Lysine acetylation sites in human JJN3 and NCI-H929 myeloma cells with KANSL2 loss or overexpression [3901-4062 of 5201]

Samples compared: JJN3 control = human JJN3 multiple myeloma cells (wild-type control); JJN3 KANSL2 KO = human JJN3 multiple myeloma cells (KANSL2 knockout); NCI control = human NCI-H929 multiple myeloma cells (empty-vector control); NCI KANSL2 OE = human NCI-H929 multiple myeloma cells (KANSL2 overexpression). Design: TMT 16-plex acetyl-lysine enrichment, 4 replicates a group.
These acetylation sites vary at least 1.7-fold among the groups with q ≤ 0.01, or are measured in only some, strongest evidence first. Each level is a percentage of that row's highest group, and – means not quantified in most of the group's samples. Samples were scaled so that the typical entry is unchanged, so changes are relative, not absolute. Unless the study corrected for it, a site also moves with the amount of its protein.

NAD(P) transhydrogenase, mitochondrial (NNT K403) [Q13423]: JJN3 control = 54, JJN3 KANSL2 KO = 53, NCI control = 100, NCI KANSL2 OE = 83; RNA-splicing ligase RtcB homolog (RTCB K492) [Q9Y3I0]: JJN3 control = 57, JJN3 KANSL2 KO = 54, NCI control = 100, NCI KANSL2 OE = 97; AF4/FMR2 family member 4 (AFF4 K44) [Q9UHB7]: JJN3 control = 53, JJN3 KANSL2 KO = 68, NCI control = 97, NCI KANSL2 OE = 100; Lupus La protein (SSB K174) [P05455]: JJN3 control = 59, JJN3 KANSL2 KO = 48, NCI control = 96, NCI KANSL2 OE = 100; Endoplasmic reticulum chaperone BiP (HSPA5 K81) [P11021]: JJN3 control = 70, JJN3 KANSL2 KO = 100, NCI control = 55, NCI KANSL2 OE = 52; Peptidyl-prolyl cis-trans isomerase FKBP5 (FKBP5 K415) [Q13451]: JJN3 control = 50, JJN3 KANSL2 KO = 52, NCI control = 100, NCI KANSL2 OE = 91; Centrosomal protein of 192 kDa (CEP192 K697) [Q8TEP8]: JJN3 control = 97, JJN3 KANSL2 KO = 100, NCI control = 49, NCI KANSL2 OE = 63; Zinc finger Ran-binding domain-containing protein 2 (ZRANB2 K146) [O95218]: JJN3 control = 53, JJN3 KANSL2 KO = 45, NCI control = 100, NCI KANSL2 OE = 89; Phenylalanine--tRNA ligase alpha subunit (FARSA K150) [Q9Y285]: JJN3 control = 71, JJN3 KANSL2 KO = 56, NCI control = 100, NCI KANSL2 OE = 89; Branched-chain-amino-acid aminotransferase, mitochondrial (BCAT2 K44) [O15382]: JJN3 control = 100, JJN3 KANSL2 KO = 94, NCI control = 68, NCI KANSL2 OE = 57; Threonine--tRNA ligase, mitochondrial (TARS2 K210) [Q9BW92]: JJN3 control = 66, JJN3 KANSL2 KO = 55, NCI control = 100, NCI KANSL2 OE = 98; Complement component 1 Q subcomponent-binding protein, mitochondrial (C1QBP K119) [Q07021]: JJN3 control = 100, JJN3 KANSL2 KO = 90, NCI control = 63, NCI KANSL2 OE = 50; Importin subunit beta-1 (KPNB1 K23) [Q14974]: JJN3 control = 95, JJN3 KANSL2 KO = 100, NCI control = 56, NCI KANSL2 OE = 49; Ribosome-binding protein 1 (RRBP1 K707) [Q9P2E9]: JJN3 control = 49, JJN3 KANSL2 KO = 54, NCI control = 100, NCI KANSL2 OE = 88; Histone-lysine N-methyltransferase SETD1A (SETD1A K203) [O15047]: JJN3 control = 100, JJN3 KANSL2 KO = 99, NCI control = 54, NCI KANSL2 OE = 53; Protein-lysine N-trimethyltransferase SMYD5 (SMYD5 K79) [Q6GMV2]: JJN3 control = 51, JJN3 KANSL2 KO = 45, NCI control = 96, NCI KANSL2 OE = 100; Nuclear autoantigen Sp-100 (SP100 K306) [P23497]: JJN3 control = 93, JJN3 KANSL2 KO = 100, NCI control = 67, NCI KANSL2 OE = 55; Ribonuclease P protein subunit p20 (POP7 K54) [O75817]: JJN3 control = 58, JJN3 KANSL2 KO = 47, NCI control = 99, NCI KANSL2 OE = 100; Sepiapterin reductase (SPR K235) [P35270]: JJN3 control = 66, JJN3 KANSL2 KO = 56, NCI control = 100, NCI KANSL2 OE = 100; Lymphocyte-specific protein 1 (LSP1 K293) [P33241]: JJN3 control = 47, JJN3 KANSL2 KO = 39, NCI control = 100, NCI KANSL2 OE = 78; Remodeling and spacing factor 1 (RSF1 K305) [Q96T23]: JJN3 control = 100, JJN3 KANSL2 KO = 74, NCI control = 49, NCI KANSL2 OE = 49; Acyl-CoA-binding protein (DBI K55) [P07108]: JJN3 control = 53, JJN3 KANSL2 KO = 65, NCI control = 100, NCI KANSL2 OE = 78; YEATS domain-containing protein 2 (YEATS2 K25) [Q9ULM3]: JJN3 control = 99, JJN3 KANSL2 KO = 100, NCI control = 56, NCI KANSL2 OE = 56; Asparagine--tRNA ligase, cytoplasmic (NARS1 K244) [O43776]: JJN3 control = 64, JJN3 KANSL2 KO = 57, NCI control = 93, NCI KANSL2 OE = 100; Transformer-2 protein homolog beta (TRA2B K197) [P62995]: JJN3 control = 61, JJN3 KANSL2 KO = 54, NCI control = 82, NCI KANSL2 OE = 100; 3-ketoacyl-CoA thiolase, peroxisomal (ACAA1 K234) [P09110]: JJN3 control = 93, JJN3 KANSL2 KO = 100, NCI control = 67, NCI KANSL2 OE = 57; Protein SON (SON K1802) [P18583]: JJN3 control = 90, JJN3 KANSL2 KO = 100, NCI control = 69, NCI KANSL2 OE = 48; PHD finger protein 3 (PHF3 K484) [Q92576]: JJN3 control = 98, JJN3 KANSL2 KO = 100, NCI control = 46, NCI KANSL2 OE = 52.
Zinc finger protein ubi-d4 (DPF2 K381) [Q92785]: JJN3 control = 85, JJN3 KANSL2 KO = 100, NCI control = 44, NCI KANSL2 OE = 48; Large ribosomal subunit protein uL6 (RPL9 K59) [P32969]: JJN3 control = 52, JJN3 KANSL2 KO = 39, NCI control = 100, NCI KANSL2 OE = 84; EKC/KEOPS complex subunit GON7 (GON7 K94) [Q9BXV9]: JJN3 control = 86, JJN3 KANSL2 KO = 100, NCI control = 57, NCI KANSL2 OE = 57; Phosphoglycerate kinase 1 (PGK1 K131) [P00558]: JJN3 control = 57, JJN3 KANSL2 KO = 56, NCI control = 100, NCI KANSL2 OE = 81; Nucleophosmin (NPM1 K267) [P06748]: JJN3 control = 80, JJN3 KANSL2 KO = 100, NCI control = 61, NCI KANSL2 OE = 55; Transducin-like enhancer protein 3 (TLE3 K539) [Q04726]: JJN3 control = 49, JJN3 KANSL2 KO = 48, NCI control = 100, NCI KANSL2 OE = 90; Histone acetyltransferase KAT6B (KAT6B K582) [Q8WYB5]: JJN3 control = 56, JJN3 KANSL2 KO = 61, NCI control = 95, NCI KANSL2 OE = 100; Alpha-endosulfine (ENSA/ARPP19 K63) [O43768]: JJN3 control = 100, JJN3 KANSL2 KO = 84, NCI control = 56, NCI KANSL2 OE = 61; Heterochromatin protein 1-binding protein 3 (HP1BP3 K329) [Q5SSJ5]: JJN3 control = 58, JJN3 KANSL2 KO = 54, NCI control = 100, NCI KANSL2 OE = 97; Myc-associated zinc finger protein (MAZ K216) [P56270]: JJN3 control = 97, JJN3 KANSL2 KO = 100, NCI control = 57, NCI KANSL2 OE = 51; Protein RTF2 homolog (RTFDC1 K133) [A0A0A0MQR2]: JJN3 control = 100, JJN3 KANSL2 KO = 73, NCI control = 54, NCI KANSL2 OE = 57; Transcription factor BTF3 (BTF3L4 K115) [Q96K17]: JJN3 control = 42, JJN3 KANSL2 KO = 44, NCI control = 100, NCI KANSL2 OE = 95; Rho GTPase-activating protein 4 (ARHGAP4 K231) [P98171]: JJN3 control = 57, JJN3 KANSL2 KO = 59, NCI control = 100, NCI KANSL2 OE = 99; 60S ribosomal protein L17 (RPL17 K13) [P18621]: JJN3 control = 40, JJN3 KANSL2 KO = 54, NCI control = 82, NCI KANSL2 OE = 100; Large ribosomal subunit protein eL33 (RPL35A K15) [P18077]: JJN3 control = 54, JJN3 KANSL2 KO = 53, NCI control = 90, NCI KANSL2 OE = 100; 2-oxoglutarate dehydrogenase, mitochondrial (OGDH K999) [Q02218]: JJN3 control = 100, JJN3 KANSL2 KO = 89, NCI control = 50, NCI KANSL2 OE = 56; Activated RNA polymerase II transcriptional coactivator p15 (SUB1 K53) [P53999]: JJN3 control = 51, JJN3 KANSL2 KO = 87, NCI control = 100, NCI KANSL2 OE = 91; Lysine-specific demethylase 6A (KDM6A K23) [O15550]: JJN3 control = 95, JJN3 KANSL2 KO = 100, NCI control = 66, NCI KANSL2 OE = 51; Sister chromatid cohesion protein PDS5 homolog B (PDS5B K1136) [Q9NTI5]: JJN3 control = 82, JJN3 KANSL2 KO = 100, NCI control = 66, NCI KANSL2 OE = 56; Retinoblastoma-binding protein 5 (RBBP5 K517) [Q15291]: JJN3 control = 80, JJN3 KANSL2 KO = 100, NCI control = 53, NCI KANSL2 OE = 53; DNA repair protein RAD50 (RAD50 K1285) [Q92878]: JJN3 control = 54, JJN3 KANSL2 KO = 52, NCI control = 86, NCI KANSL2 OE = 100; Transmembrane emp24 domain-containing protein 9 (TMED9 K160) [Q9BVK6]: JJN3 control = 60, JJN3 KANSL2 KO = 54, NCI control = 100, NCI KANSL2 OE = 93; Large ribosomal subunit protein eL13 (RPL13 K174) [P26373]: JJN3 control = 49, JJN3 KANSL2 KO = 50, NCI control = 98, NCI KANSL2 OE = 100; ZZ-type zinc finger-containing protein 3 (ZZZ3 K161) [Q8IYH5]: JJN3 control = 79, JJN3 KANSL2 KO = 100, NCI control = 51, NCI KANSL2 OE = 52; Eukaryotic translation initiation factor 3 subunit B (EIF3B K693) [P55884]: JJN3 control = 56, JJN3 KANSL2 KO = 56, NCI control = 100, NCI KANSL2 OE = 99; ESF1 homolog (ESF1 K581) [Q9H501]: JJN3 control = 73, JJN3 KANSL2 KO = 100, NCI control = 55, NCI KANSL2 OE = 47; Adenosine 5'-monophosphoramidase HINT1 (HINT1 K92) [P49773]: JJN3 control = 50, JJN3 KANSL2 KO = 51, NCI control = 94, NCI KANSL2 OE = 100; Cytosol aminopeptidase (LAP3 K61) [P28838]: JJN3 control = 56, JJN3 KANSL2 KO = 59, NCI control = 100, NCI KANSL2 OE = 86.
Proteasome subunit beta type-7 (PSMB7 K72) [Q99436]: JJN3 control = 44, JJN3 KANSL2 KO = 50, NCI control = 100, NCI KANSL2 OE = 94; Zinc finger protein 407 (ZNF407 K2077) [Q9C0G0]: JJN3 control = 100, JJN3 KANSL2 KO = 97, NCI control = 61, NCI KANSL2 OE = 55; THO complex subunit 2 (THOC2 K1156) [Q8NI27]: JJN3 control = 63, JJN3 KANSL2 KO = 47, NCI control = 97, NCI KANSL2 OE = 100; Hepatoma-derived growth factor (HDGF K106) [P51858]: JJN3 control = 48, JJN3 KANSL2 KO = 52, NCI control = 100, NCI KANSL2 OE = 89; Proteasome subunit alpha type-4 (PSMA4 K210) [P25789]: JJN3 control = 49, JJN3 KANSL2 KO = 50, NCI control = 100, NCI KANSL2 OE = 98; Large ribosomal subunit protein eL6 (RPL6 K5) [Q02878]: JJN3 control = 87, JJN3 KANSL2 KO = 100, NCI control = 55, NCI KANSL2 OE = 59; GA-binding protein alpha chain (GABPA K424) [Q06546]: JJN3 control = 56, JJN3 KANSL2 KO = 52, NCI control = 93, NCI KANSL2 OE = 100; ATP synthase peripheral stalk subunit OSCP, mitochondrial (ATP5PO K54) [P48047]: JJN3 control = 55, JJN3 KANSL2 KO = 62, NCI control = 100, NCI KANSL2 OE = 86; Mediator of RNA polymerase II transcription subunit 13 (MED13 K461) [Q9UHV7]: JJN3 control = 56, JJN3 KANSL2 KO = 100, NCI control = 46, NCI KANSL2 OE = 49; DNA replication licensing factor MCM4 (MCM4 K858) [P33991]: JJN3 control = 95, JJN3 KANSL2 KO = 100, NCI control = 54, NCI KANSL2 OE = 58; Early endosome antigen 1 (EEA1 K324) [Q15075]: JJN3 control = 53, JJN3 KANSL2 KO = 52, NCI control = 100, NCI KANSL2 OE = 98; Signal transducer and activator of transcription 4 (STAT4 K405) [Q14765]: JJN3 control = 53, JJN3 KANSL2 KO = 100, NCI control = 97, NCI KANSL2 OE = 87; Succinate dehydrogenase [ubiquinone] iron-sulfur subunit, mitochondrial (SDHB K123) [P21912]: JJN3 control = 73, JJN3 KANSL2 KO = 54, NCI control = 100, NCI KANSL2 OE = 99; Chloride intracellular channel protein 4 (CLIC4 K238) [Q9Y696]: JJN3 control = 44, JJN3 KANSL2 KO = 38, NCI control = 100, NCI KANSL2 OE = 78; Eukaryotic translation initiation factor 3 subunit A (EIF3A K603) [Q14152]: JJN3 control = 53, JJN3 KANSL2 KO = 57, NCI control = 98, NCI KANSL2 OE = 100; Heat shock protein HSP 90-beta (HSP90AB1 K435) [P08238]: JJN3 control = 100, JJN3 KANSL2 KO = 95, NCI control = 60, NCI KANSL2 OE = 40; Elongation factor Tu, mitochondrial (TUFM K421) [P49411]: JJN3 control = 77, JJN3 KANSL2 KO = 100, NCI control = 73, NCI KANSL2 OE = 47; Antigen peptide transporter 1 (TAP1 K389) [Q03518]: JJN3 control = 52, JJN3 KANSL2 KO = 43, NCI control = 100, NCI KANSL2 OE = 89; Polyglutamine-binding protein 1 (PQBP1 K116) [O60828]: JJN3 control = 69, JJN3 KANSL2 KO = 100, NCI control = 53, NCI KANSL2 OE = 46; Vinculin (VCL K992) [P18206]: JJN3 control = 52, JJN3 KANSL2 KO = 70, NCI control = 100, NCI KANSL2 OE = 87; Histone H1.4 (H1-4/H1-3/H1-2 K63) [P10412]: JJN3 control = 61, JJN3 KANSL2 KO = 53, NCI control = 100, NCI KANSL2 OE = 91; Protein FAM217A (FAM217A K303) [Q8IXS0]: JJN3 control = 60, JJN3 KANSL2 KO = 51, NCI control = 100, NCI KANSL2 OE = 90; Death domain-associated protein 6 (DAXX K512) [Q9UER7]: JJN3 control = 90, JJN3 KANSL2 KO = 100, NCI control = 56, NCI KANSL2 OE = 58; Large ribosomal subunit protein eL27 (RPL27 K107) [P61353]: JJN3 control = 32, JJN3 KANSL2 KO = 34, NCI control = 100, NCI KANSL2 OE = 95; FMR1-interacting protein NUFIP2 (NUFIP2 K262) [Q7Z417]: JJN3 control = 91, JJN3 KANSL2 KO = 100, NCI control = 42, NCI KANSL2 OE = 45; AN1-type zinc finger protein 6 (ZFAND6 K204) [Q6FIF0]: JJN3 control = 86, JJN3 KANSL2 KO = 56, NCI control = 91, NCI KANSL2 OE = 100; RNA-binding protein RO60 (RO60 K170) [P10155]: JJN3 control = 94, JJN3 KANSL2 KO = 100, NCI control = 55, NCI KANSL2 OE = 53; Farnesyl pyrophosphate synthase (FDPS K353) [P14324]: JJN3 control = 53, JJN3 KANSL2 KO = 54, NCI control = 91, NCI KANSL2 OE = 100.
Delta(14)-sterol reductase LBR (LBR K123) [Q14739]: JJN3 control = 88, JJN3 KANSL2 KO = 100, NCI control = 50, NCI KANSL2 OE = 50; Sarcoplasmic/endoplasmic reticulum calcium ATPase 2 (ATP2A2 K995) [P16615]: JJN3 control = 51, JJN3 KANSL2 KO = 49, NCI control = 99, NCI KANSL2 OE = 100; Non-POU domain-containing octamer-binding protein (NONO K336) [Q15233]: JJN3 control = 57, JJN3 KANSL2 KO = 54, NCI control = 100, NCI KANSL2 OE = 93; Histone acetyltransferase KAT6B (KAT6B K1199) [Q8WYB5]: JJN3 control = 66, JJN3 KANSL2 KO = 100, NCI control = 50, NCI KANSL2 OE = 53; Biorientation of chromosomes in cell division protein 1-like 1 (BOD1L1 K1182) [Q8NFC6]: JJN3 control = 100, JJN3 KANSL2 KO = 98, NCI control = 50, NCI KANSL2 OE = 53; Treacle protein (TCOF1 K746) [Q13428]: JJN3 control = 80, JJN3 KANSL2 KO = 100, NCI control = 54, NCI KANSL2 OE = 54; Round spermatid basic protein 1 (RSBN1 K252) [Q5VWQ0]: JJN3 control = 100, JJN3 KANSL2 KO = 70, NCI control = 56, NCI KANSL2 OE = 61; Protein KRI1 homolog (KRI1 K588) [Q8N9T8]: JJN3 control = 56, JJN3 KANSL2 KO = 60, NCI control = 100, NCI KANSL2 OE = 97; mRNA cap guanine-N(7) methyltransferase (RNMT K126) [O43148]: JJN3 control = 100, JJN3 KANSL2 KO = 80, NCI control = 48, NCI KANSL2 OE = 58; Peptidyl-prolyl cis-trans isomerase B (PPIB K98) [P23284]: JJN3 control = 50, JJN3 KANSL2 KO = 46, NCI control = 100, NCI KANSL2 OE = 89; Ribosome biogenesis regulatory protein homolog (RRS1 K333) [Q15050]: JJN3 control = 47, JJN3 KANSL2 KO = 100, NCI control = 48, NCI KANSL2 OE = 46; Zinc finger and BTB domain-containing protein 38 (ZBTB38 K763) [Q8NAP3]: JJN3 control = 62, JJN3 KANSL2 KO = 57, NCI control = 100, NCI KANSL2 OE = 97; Ras-related protein Rab-1A (RAB1A/RAB1B K119) [P62820]: JJN3 control = 67, JJN3 KANSL2 KO = 51, NCI control = 90, NCI KANSL2 OE = 100; DNA repair protein RAD50 (RAD50 K753) [Q92878]: JJN3 control = 65, JJN3 KANSL2 KO = 51, NCI control = 98, NCI KANSL2 OE = 100; NF-kappa-B essential modulator (IKBKG K139) [Q9Y6K9]: JJN3 control = 79, JJN3 KANSL2 KO = 100, NCI control = 47, NCI KANSL2 OE = 47; Bifunctional purine biosynthesis protein ATIC (ATIC K331) [P31939]: JJN3 control = 100, JJN3 KANSL2 KO = 79, NCI control = 55, NCI KANSL2 OE = 49; Polypyrimidine tract-binding protein 1 (PTBP1 K45) [P26599]: JJN3 control = 75, JJN3 KANSL2 KO = 100, NCI control = 44, NCI KANSL2 OE = 51; RNA-binding protein 26 (RBM26 K504) [Q5T8P6]: JJN3 control = 95, JJN3 KANSL2 KO = 100, NCI control = 53, NCI KANSL2 OE = 59; Histone-lysine N-methyltransferase NSD3 (NSD3 K413) [Q9BZ95]: JJN3 control = 100, JJN3 KANSL2 KO = 76, NCI control = 50, NCI KANSL2 OE = 55; Bifunctional phosphoribosylaminoimidazole carboxylase/phosphoribosylaminoimidazole succinocarboxamide synthetase (PAICS K261) [P22234]: JJN3 control = 100, JJN3 KANSL2 KO = 93, NCI control = 63, NCI KANSL2 OE = 51; S-adenosylmethionine synthase isoform type-2 (MAT2A K303) [P31153]: JJN3 control = 50, JJN3 KANSL2 KO = 55, NCI control = 85, NCI KANSL2 OE = 100; Phosphoenolpyruvate carboxykinase [GTP], mitochondrial (PCK2 K261) [Q16822]: JJN3 control = 63, JJN3 KANSL2 KO = 53, NCI control = 100, NCI KANSL2 OE = 96; Zinc finger protein 787 (ZNF787 K278) [Q6DD87]: JJN3 control = 93, JJN3 KANSL2 KO = 100, NCI control = 61, NCI KANSL2 OE = 56; Histone H1.4 (H1-4/H1-3/H1-2 K64) [P10412]: JJN3 control = 67, JJN3 KANSL2 KO = 56, NCI control = 100, NCI KANSL2 OE = 99; Alpha-enolase (ENO1 K89) [P06733]: JJN3 control = 88, JJN3 KANSL2 KO = 100, NCI control = 76, NCI KANSL2 OE = 55; Zinc finger protein 335 (ZNF335 K281) [Q9H4Z2]: JJN3 control = 100, JJN3 KANSL2 KO = 92, NCI control = 51, NCI KANSL2 OE = 62; AT-rich interactive domain-containing protein 1B (ARID1B K1853) [Q8NFD5]: JJN3 control = 54, JJN3 KANSL2 KO = 62, NCI control = 99, NCI KANSL2 OE = 100; Myosin-9 (MYH9 K637) [P35579]: JJN3 control = 94, JJN3 KANSL2 KO = 100, NCI control = 61, NCI KANSL2 OE = 54.
Stathmin (STMN1 K53) [P16949]: JJN3 control = 76, JJN3 KANSL2 KO = 100, NCI control = 29, NCI KANSL2 OE = 32; Proteasome subunit alpha type-3 (PSMA3 K174) [P25788]: JJN3 control = 53, JJN3 KANSL2 KO = 56, NCI control = 93, NCI KANSL2 OE = 100; Protein AF-9 (MLLT3 K324) [P42568]: JJN3 control = 60, JJN3 KANSL2 KO = 53, NCI control = 100, NCI KANSL2 OE = 96; Elongation factor 2 (EEF2 K308) [P13639]: JJN3 control = 55, JJN3 KANSL2 KO = 58, NCI control = 100, NCI KANSL2 OE = 100; tRNA-dihydrouridine(47) synthase [NAD(P)(+)]-like (DUS3L K298) [Q96G46]: JJN3 control = 51, JJN3 KANSL2 KO = 81, NCI control = 100, NCI KANSL2 OE = 100; NADH dehydrogenase [ubiquinone] flavoprotein 1, mitochondrial (NDUFV1 K81) [P49821]: JJN3 control = 98, JJN3 KANSL2 KO = 100, NCI control = 57, NCI KANSL2 OE = 58; Heat shock cognate 71 kDa protein (HSPA8 K589) [P11142]: JJN3 control = 49, JJN3 KANSL2 KO = 46, NCI control = 98, NCI KANSL2 OE = 100; YTH domain-containing protein 1 (YTHDC1 K90) [Q96MU7]: JJN3 control = 80, JJN3 KANSL2 KO = 100, NCI control = 49, NCI KANSL2 OE = 60; Zinc finger Ran-binding domain-containing protein 2 (ZRANB2 K43) [O95218]: JJN3 control = 80, JJN3 KANSL2 KO = 100, NCI control = 54, NCI KANSL2 OE = 61; ATP synthase F(0) complex subunit B1, mitochondrial (ATP5F1 K65) [Q5QNZ2]: JJN3 control = 100, JJN3 KANSL2 KO = 93, NCI control = 53, NCI KANSL2 OE = 50; Putative heat shock protein HSP 90-alpha A5 (HSP90AA5P K81) [Q58FG0]: JJN3 control = 83, JJN3 KANSL2 KO = 42, NCI control = 66, NCI KANSL2 OE = 100; KAT8 regulatory NSL complex subunit 3 (KANSL3 K519) [Q9P2N6]: JJN3 control = 100, JJN3 KANSL2 KO = 54, NCI control = 73, NCI KANSL2 OE = 90; Pre-mRNA-splicing factor ISY1 homolog (ISY1 K121) [Q9ULR0]: JJN3 control = 100, JJN3 KANSL2 KO = 97, NCI control = 48, NCI KANSL2 OE = 69; Nucleolar and coiled-body phosphoprotein 1 (NOLC1 K505) [Q14978]: JJN3 control = 93, JJN3 KANSL2 KO = 100, NCI control = 57, NCI KANSL2 OE = 60; Krueppel-like factor 10 (KLF10 K135) [Q13118]: JJN3 control = 89, JJN3 KANSL2 KO = 100, NCI control = 55, NCI KANSL2 OE = 58; Structural maintenance of chromosomes protein 3 (SMC3 K409) [Q9UQE7]: JJN3 control = 57, JJN3 KANSL2 KO = 47, NCI control = 100, NCI KANSL2 OE = 94; Non-histone chromosomal protein HMG-17 (HMGN2 K76) [P05204]: JJN3 control = 97, JJN3 KANSL2 KO = 100, NCI control = 63, NCI KANSL2 OE = 54; Kinesin-1 heavy chain (KIF5B K847) [P33176]: JJN3 control = 52, JJN3 KANSL2 KO = 49, NCI control = 100, NCI KANSL2 OE = 81; Protein odr-4 homolog (ODR4 K238) [Q5SWX8]: JJN3 control = 62, JJN3 KANSL2 KO = 53, NCI control = 97, NCI KANSL2 OE = 100; Interferon-induced, double-stranded RNA-activated protein kinase (EIF2AK2 K509) [P19525]: JJN3 control = 57, JJN3 KANSL2 KO = 56, NCI control = 100, NCI KANSL2 OE = 92; Dynamin-2 (DNM2 K223) [P50570]: JJN3 control = 55, JJN3 KANSL2 KO = 47, NCI control = 100, NCI KANSL2 OE = 96; Ubiquitin carboxyl-terminal hydrolase 14 (USP14 K130) [P54578]: JJN3 control = 55, JJN3 KANSL2 KO = 50, NCI control = 95, NCI KANSL2 OE = 100; Protein FAM208B (FAM208B K705) [A0A2R8YH03]: JJN3 control = 100, JJN3 KANSL2 KO = 72, NCI control = 55, NCI KANSL2 OE = 54; Bifunctional glutamate/proline--tRNA ligase (EPRS1 K327) [P07814]: JJN3 control = 71, JJN3 KANSL2 KO = 50, NCI control = 85, NCI KANSL2 OE = 100; U2 snRNP-associated SURP motif-containing protein (U2SURP K212) [O15042]: JJN3 control = 57, JJN3 KANSL2 KO = 67, NCI control = 87, NCI KANSL2 OE = 100; Heat shock protein HSP 90-beta (HSP90AB1 K72) [P08238]: JJN3 control = 51, JJN3 KANSL2 KO = 43, NCI control = 100, NCI KANSL2 OE = 89; GMP synthase [glutamine-hydrolyzing] (GMPS K670) [P49915]: JJN3 control = 100, JJN3 KANSL2 KO = 87, NCI control = 55, NCI KANSL2 OE = 55; S-adenosylmethionine synthase isoform type-2 (MAT2A K367) [P31153]: JJN3 control = 54, JJN3 KANSL2 KO = 47, NCI control = 100, NCI KANSL2 OE = 84.
Endoplasmic reticulum chaperone BiP (HSPA5 K163) [P11021]: JJN3 control = 55, JJN3 KANSL2 KO = 51, NCI control = 96, NCI KANSL2 OE = 100; Histone H2B type 2-F (H2BC18 K21) [Q5QNW6]: JJN3 control = 54, JJN3 KANSL2 KO = 56, NCI control = 100, NCI KANSL2 OE = 88; Exosome complex component 10 (EXOSC10 K865) [Q01780]: JJN3 control = 100, JJN3 KANSL2 KO = 71, NCI control = 53, NCI KANSL2 OE = 59; ATP-dependent DNA helicase Q1 (RECQL K613) [P46063]: JJN3 control = 100, JJN3 KANSL2 KO = 46, NCI control = 77, NCI KANSL2 OE = 81; Chromodomain-helicase-DNA-binding protein 8 (CHD8 K246) [Q9HCK8]: JJN3 control = 99, JJN3 KANSL2 KO = 100, NCI control = 53, NCI KANSL2 OE = 61; Histidine--tRNA ligase, cytoplasmic (HARS1 K243) [P12081]: JJN3 control = 54, JJN3 KANSL2 KO = 71, NCI control = 100, NCI KANSL2 OE = 95; U6 snRNA-associated Sm-like protein LSm7 (LSM7 K26) [Q9UK45]: JJN3 control = 62, JJN3 KANSL2 KO = 43, NCI control = 98, NCI KANSL2 OE = 100; U3 small nucleolar RNA-associated protein NOL7 (NOL7 K217) [Q9UMY1]: JJN3 control = 86, JJN3 KANSL2 KO = 100, NCI control = 57, NCI KANSL2 OE = 70; Spectrin alpha chain, non-erythrocytic 1 (SPTAN1 K779) [Q13813]: JJN3 control = 53, JJN3 KANSL2 KO = 53, NCI control = 100, NCI KANSL2 OE = 82; ATP-binding cassette sub-family E member 1 (ABCE1 K579) [P61221]: JJN3 control = 64, JJN3 KANSL2 KO = 52, NCI control = 99, NCI KANSL2 OE = 100; Aspartyl/asparaginyl beta-hydroxylase (ASPH K336) [Q12797]: JJN3 control = 75, JJN3 KANSL2 KO = 51, NCI control = 99, NCI KANSL2 OE = 100; Heterogeneous nuclear ribonucleoprotein M (HNRNPM K381) [P52272]: JJN3 control = 73, JJN3 KANSL2 KO = 57, NCI control = 100, NCI KANSL2 OE = 96; Protein LSM12 (LSM12 K168) [Q3MHD2]: JJN3 control = 100, JJN3 KANSL2 KO = 99, NCI control = 56, NCI KANSL2 OE = 56; Isocitrate dehydrogenase [NADP], mitochondrial (IDH2 K193) [P48735]: JJN3 control = 54, JJN3 KANSL2 KO = 54, NCI control = 100, NCI KANSL2 OE = 72; Nucleolysin TIAR (TIAL1 K90) [Q01085]: JJN3 control = 47, JJN3 KANSL2 KO = 48, NCI control = 100, NCI KANSL2 OE = 95; Mastermind-like protein 3 (MAML3 K480) [Q96JK9]: JJN3 control = 85, JJN3 KANSL2 KO = 100, NCI control = 52, NCI KANSL2 OE = 59; Nardilysin (NRD1 K929) [G3V1R5]: JJN3 control = 100, JJN3 KANSL2 KO = 97, NCI control = 56, NCI KANSL2 OE = 62; Hydroxymethylglutaryl-CoA lyase, mitochondrial (HMGCL K190) [P35914]: JJN3 control = 100, JJN3 KANSL2 KO = 53, NCI control = 67, NCI KANSL2 OE = 60; Inhibitor of growth protein 4 (ING4 K148) [Q9UNL4]: JJN3 control = 100, JJN3 KANSL2 KO = 66, NCI control = 56, NCI KANSL2 OE = 55; Zinc finger protein 292 (ZNF292 K2549) [O60281]: JJN3 control = 100, JJN3 KANSL2 KO = 98, NCI control = 57, NCI KANSL2 OE = 50; Succinate dehydrogenase [ubiquinone] flavoprotein subunit, mitochondrial (SDHA K547) [P31040]: JJN3 control = 60, JJN3 KANSL2 KO = 57, NCI control = 100, NCI KANSL2 OE = 93; ATP-dependent DNA helicase Q1 (RECQL K625) [P46063]: JJN3 control = 100, JJN3 KANSL2 KO = 67, NCI control = 59, NCI KANSL2 OE = 52.